**Polar metabolites in mouse liver after intermittent fasting in wild-type, Klb knockout and Tbx3 knockout mice (HILIC, negative mode)**

Livers were collected from wild-type, Klb knockout and Tbx3 knockout mice that had been fed ad libitum or put on intermittent fasting for three weeks, and were extracted for polar metabolites. Klb encodes beta-Klotho, the co-receptor needed for the intestinal hormone FGF15 to act on the liver, where it normally represses bile acid synthesis. Tbx3 is a WNT-responsive transcription factor in hepatocytes.

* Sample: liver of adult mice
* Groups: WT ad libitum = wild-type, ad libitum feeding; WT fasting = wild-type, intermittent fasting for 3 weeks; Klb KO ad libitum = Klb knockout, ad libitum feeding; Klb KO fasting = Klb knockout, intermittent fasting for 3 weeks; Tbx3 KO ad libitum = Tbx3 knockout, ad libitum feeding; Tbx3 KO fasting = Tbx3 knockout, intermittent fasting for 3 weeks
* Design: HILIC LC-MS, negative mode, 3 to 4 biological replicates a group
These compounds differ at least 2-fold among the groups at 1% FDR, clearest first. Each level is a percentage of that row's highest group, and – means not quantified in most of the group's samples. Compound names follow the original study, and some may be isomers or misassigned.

* Ophthalmic acid	WT ad libitum = 81, WT fasting = 16, Klb KO ad libitum = 83, Klb KO fasting = 100, Tbx3 KO ad libitum = 52, Tbx3 KO fasting = 11
* Itaconic acid	WT ad libitum = 63, WT fasting = 13, Klb KO ad libitum = 100, Klb KO fasting = 27, Tbx3 KO ad libitum = 17, Tbx3 KO fasting = 10
* Glycocholic acid	WT ad libitum = 24, WT fasting = 8, Klb KO ad libitum = 24, Klb KO fasting = 100, Tbx3 KO ad libitum = 11, Tbx3 KO fasting = 11
* N-Acetylmethionine	WT ad libitum = 68, WT fasting = 16, Klb KO ad libitum = 72, Klb KO fasting = 100, Tbx3 KO ad libitum = 31, Tbx3 KO fasting = 26
* Ser-Asn	WT ad libitum = 76, WT fasting = 15, Klb KO ad libitum = 70, Klb KO fasting = 100, Tbx3 KO ad libitum = 23, Tbx3 KO fasting = 21
* PG 40:8	WT ad libitum = 70, WT fasting = 21, Klb KO ad libitum = 74, Klb KO fasting = 99, Tbx3 KO ad libitum = 100, Tbx3 KO fasting = 37
* 5-Methyluridine	WT ad libitum = 67, WT fasting = 100, Klb KO ad libitum = 23, Klb KO fasting = 94, Tbx3 KO ad libitum = 27, Tbx3 KO fasting = 79
* Thr-His	WT ad libitum = 100, WT fasting = 25, Klb KO ad libitum = 58, Klb KO fasting = 64, Tbx3 KO ad libitum = 31, Tbx3 KO fasting = 30
* Taurine	WT ad libitum = 20, WT fasting = 100, Klb KO ad libitum = 62, Klb KO fasting = 17, Tbx3 KO ad libitum = 65, Tbx3 KO fasting = 99
* 2-Hydroxy-3-methylbutyric acid	WT ad libitum = 100, WT fasting = 36, Klb KO ad libitum = 53, Klb KO fasting = 72, Tbx3 KO ad libitum = 23, Tbx3 KO fasting = 24
* N-Methylglutamic acid	WT ad libitum = 100, WT fasting = 25, Klb KO ad libitum = 44, Klb KO fasting = 63, Tbx3 KO ad libitum = 55, Tbx3 KO fasting = 21
* Ser-Ser	WT ad libitum = 100, WT fasting = 29, Klb KO ad libitum = 57, Klb KO fasting = 81, Tbx3 KO ad libitum = 37, Tbx3 KO fasting = 33
* PC 32:1	WT ad libitum = 40, WT fasting = 100, Klb KO ad libitum = 43, Klb KO fasting = 28, Tbx3 KO ad libitum = 28, Tbx3 KO fasting = 54
* N-Acetylhistidine	WT ad libitum = 37, WT fasting = 66, Klb KO ad libitum = 36, Klb KO fasting = 30, Tbx3 KO ad libitum = 100, Tbx3 KO fasting = 55
* N-Glycolylneuraminic acid	WT ad libitum = 58, WT fasting = 35, Klb KO ad libitum = 100, Klb KO fasting = 55, Tbx3 KO ad libitum = 42, Tbx3 KO fasting = 32
* gamma-Glutamylleucine	WT ad libitum = 100, WT fasting = 40, Klb KO ad libitum = 72, Klb KO fasting = 89, Tbx3 KO ad libitum = 86, Tbx3 KO fasting = 29
* Ser-Gly	WT ad libitum = 94, WT fasting = 29, Klb KO ad libitum = 68, Klb KO fasting = 100, Tbx3 KO ad libitum = 46, Tbx3 KO fasting = 32
* Thymidine	WT ad libitum = 100, WT fasting = 49, Klb KO ad libitum = 86, Klb KO fasting = 71, Tbx3 KO ad libitum = 90, Tbx3 KO fasting = 28
* Ala-Ala	WT ad libitum = 100, WT fasting = 26, Klb KO ad libitum = 35, Klb KO fasting = 67, Tbx3 KO ad libitum = 25, Tbx3 KO fasting = 28
* Cystathionine	WT ad libitum = 26, WT fasting = 74, Klb KO ad libitum = 39, Klb KO fasting = 38, Tbx3 KO ad libitum = 100, Tbx3 KO fasting = 85
* Guanidinosuccinic acid	WT ad libitum = 100, WT fasting = 85, Klb KO ad libitum = 27, Klb KO fasting = 59, Tbx3 KO ad libitum = 38, Tbx3 KO fasting = 37
* N-Acetylleucine	WT ad libitum = 41, WT fasting = 61, Klb KO ad libitum = 43, Klb KO fasting = 33, Tbx3 KO ad libitum = 100, Tbx3 KO fasting = 68
* Phosphoric acid	WT ad libitum = 76, WT fasting = 50, Klb KO ad libitum = 99, Klb KO fasting = 100, Tbx3 KO ad libitum = 53, Tbx3 KO fasting = 36
* Lysine	WT ad libitum = 37, WT fasting = 51, Klb KO ad libitum = 46, Klb KO fasting = 48, Tbx3 KO ad libitum = 72, Tbx3 KO fasting = 100
* Phosphoethanolamine	WT ad libitum = 81, WT fasting = 40, Klb KO ad libitum = 100, Klb KO fasting = 71, Tbx3 KO ad libitum = 65, Tbx3 KO fasting = 37
* Ribulose 5-phosphate	WT ad libitum = 67, WT fasting = 57, Klb KO ad libitum = 71, Klb KO fasting = 100, Tbx3 KO ad libitum = 36, Tbx3 KO fasting = 37
* ADP-ribose	WT ad libitum = 90, WT fasting = 35, Klb KO ad libitum = 72, Klb KO fasting = 100, Tbx3 KO ad libitum = 77, Tbx3 KO fasting = 63
* N-Acetylalanine	WT ad libitum = 82, WT fasting = 39, Klb KO ad libitum = 73, Klb KO fasting = 100, Tbx3 KO ad libitum = 63, Tbx3 KO fasting = 48
* Hypotaurine	WT ad libitum = 38, WT fasting = 78, Klb KO ad libitum = 40, Klb KO fasting = 43, Tbx3 KO ad libitum = 57, Tbx3 KO fasting = 100
* N-Acetylneuraminic acid	WT ad libitum = 73, WT fasting = 51, Klb KO ad libitum = 100, Klb KO fasting = 63, Tbx3 KO ad libitum = 61, Tbx3 KO fasting = 36
* UDP-N-acetylglucosamine	WT ad libitum = 63, WT fasting = 46, Klb KO ad libitum = 61, Klb KO fasting = 100, Tbx3 KO ad libitum = 66, Tbx3 KO fasting = 39
* Carnosine	WT ad libitum = 100, WT fasting = 38, Klb KO ad libitum = 62, Klb KO fasting = 80, Tbx3 KO ad libitum = 37, Tbx3 KO fasting = 38
* N-Acetylgalactosaminitol	WT ad libitum = 70, WT fasting = 49, Klb KO ad libitum = 100, Klb KO fasting = 71, Tbx3 KO ad libitum = 79, Tbx3 KO fasting = 42
* Galactosamine 1-phosphate	WT ad libitum = 65, WT fasting = 100, Klb KO ad libitum = 75, Klb KO fasting = 38, Tbx3 KO ad libitum = 91, Tbx3 KO fasting = 84
* Ser-Thr	WT ad libitum = 100, WT fasting = 37, Klb KO ad libitum = 56, Klb KO fasting = 86, Tbx3 KO ad libitum = 46, Tbx3 KO fasting = 39
* PC 36:5	WT ad libitum = 58, WT fasting = 100, Klb KO ad libitum = 53, Klb KO fasting = 42, Tbx3 KO ad libitum = 59, Tbx3 KO fasting = 73
* 2'-Deoxyuridine	WT ad libitum = 91, WT fasting = 65, Klb KO ad libitum = 98, Klb KO fasting = 100, Tbx3 KO ad libitum = 85, Tbx3 KO fasting = 39
* Aspartic acid	WT ad libitum = 83, WT fasting = 57, Klb KO ad libitum = 95, Klb KO fasting = 72, Tbx3 KO ad libitum = 100, Tbx3 KO fasting = 43
* PE 40:8	WT ad libitum = 79, WT fasting = 39, Klb KO ad libitum = 66, Klb KO fasting = 84, Tbx3 KO ad libitum = 100, Tbx3 KO fasting = 64
* PE 36:5	WT ad libitum = 64, WT fasting = 81, Klb KO ad libitum = 50, Klb KO fasting = 41, Tbx3 KO ad libitum = 54, Tbx3 KO fasting = 100
* N-Acetylphenylalanine	WT ad libitum = 46, WT fasting = 62, Klb KO ad libitum = 49, Klb KO fasting = 47, Tbx3 KO ad libitum = 100, Tbx3 KO fasting = 85
* PI 34:2	WT ad libitum = 74, WT fasting = 53, Klb KO ad libitum = 100, Klb KO fasting = 51, Tbx3 KO ad libitum = 63, Tbx3 KO fasting = 46
* 2-Ketogluconic acid	WT ad libitum = 100, WT fasting = 63, Klb KO ad libitum = 97, Klb KO fasting = 81, Tbx3 KO ad libitum = 45, Tbx3 KO fasting = 49
* 3-Phenyllactic acid	WT ad libitum = 47, WT fasting = 93, Klb KO ad libitum = 82, Klb KO fasting = 62, Tbx3 KO ad libitum = 69, Tbx3 KO fasting = 100
* PS 18:0_20:4	WT ad libitum = 62, WT fasting = 47, Klb KO ad libitum = 78, Klb KO fasting = 51, Tbx3 KO ad libitum = 100, Tbx3 KO fasting = 61
* PE 36:2	WT ad libitum = 59, WT fasting = 49, Klb KO ad libitum = 55, Klb KO fasting = 64, Tbx3 KO ad libitum = 78, Tbx3 KO fasting = 100
* PI 36:4	WT ad libitum = 66, WT fasting = 100, Klb KO ad libitum = 83, Klb KO fasting = 61, Tbx3 KO ad libitum = 50, Tbx3 KO fasting = 72

Ophthalmic acid is lower under fasting in wild-type and Tbx3 knockout livers but not in Klb knockout livers. N-acetylmethionine and several dipeptides fall with fasting in wild-type but not Klb knockout livers. Taurine and hypotaurine rise with fasting in wild-type and Tbx3 knockout livers. Glycocholic acid is highest in fasted Klb knockout liver, which fits the loss of FGF15-mediated braking of bile acid synthesis. How long after the last meal the livers were taken is not stated.